Title: Human platelet proteome after incubation with BTK-selective and multi-kinase PROTAC degraders

Platelet-rich plasma from human donors was incubated overnight with a DMSO vehicle or one of three proteolysis-targeting chimeras (PROTACs), and the platelets were then washed and lysed. These molecules join a kinase-binding ligand to a cereblon-recruiting ligand, so that the bound kinase is tagged with ubiquitin and destroyed by the proteasome. DD-03-171 and DD-04-15 are designed to target Bruton's tyrosine kinase (BTK), a kinase in the collagen receptor GPVI signalling pathway of platelets. TL12-186 uses a promiscuous kinase ligand and degrades many kinases.

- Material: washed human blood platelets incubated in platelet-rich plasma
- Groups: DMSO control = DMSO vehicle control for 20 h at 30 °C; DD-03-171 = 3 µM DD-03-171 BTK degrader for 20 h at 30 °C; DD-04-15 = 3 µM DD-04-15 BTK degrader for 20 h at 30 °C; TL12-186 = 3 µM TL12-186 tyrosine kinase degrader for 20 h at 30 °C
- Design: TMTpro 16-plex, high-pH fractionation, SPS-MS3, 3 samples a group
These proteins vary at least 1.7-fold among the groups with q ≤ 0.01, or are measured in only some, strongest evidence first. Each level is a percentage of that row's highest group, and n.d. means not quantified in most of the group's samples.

BTK (Tyrosine-protein kinase BTK): DMSO control = 100, DD-03-171 = 8, DD-04-15 = 10, TL12-186 = 7; PTK2B (Protein-tyrosine kinase 2-beta): DMSO control = 97, DD-03-171 = 100, DD-04-15 = 98, TL12-186 = 21; PTK2 (Focal adhesion kinase 1): DMSO control = 98, DD-03-171 = 100, DD-04-15 = 96, TL12-186 = 21; FER (Tyrosine-protein kinase Fer): DMSO control = 100, DD-03-171 = 95, DD-04-15 = 97, TL12-186 = 23; FES (Tyrosine-protein kinase Fes/Fps): DMSO control = 98, DD-03-171 = 99, DD-04-15 = 100, TL12-186 = 53; TNK2 (Non-specific protein-tyrosine kinase): DMSO control = 95, DD-03-171 = 90, DD-04-15 = 100, TL12-186 = 47; SCO1 (Protein SCO1 homolog, mitochondrial): DMSO control = 52, DD-03-171 = 50, DD-04-15 = 100, TL12-186 = 100; HABP4 (Intracellular hyaluronan-binding protein 4): DMSO control = 44, DD-03-171 = 54, DD-04-15 = 100, TL12-186 = 92; EMC10 (ER membrane protein complex subunit 10): DMSO control = 57, DD-03-171 = 54, DD-04-15 = 100, TL12-186 = 97.

BTK falls to about a tenth of its control level with all three compounds. Focal adhesion kinase (PTK2), its relative PTK2B, and the kinases FER, FES and TNK2 drop only with the multi-kinase degrader TL12-186, which fits that compound's broader reach. Platelets have no nucleus and make little new protein, so losses like these mainly reflect breakdown of protein that already exists.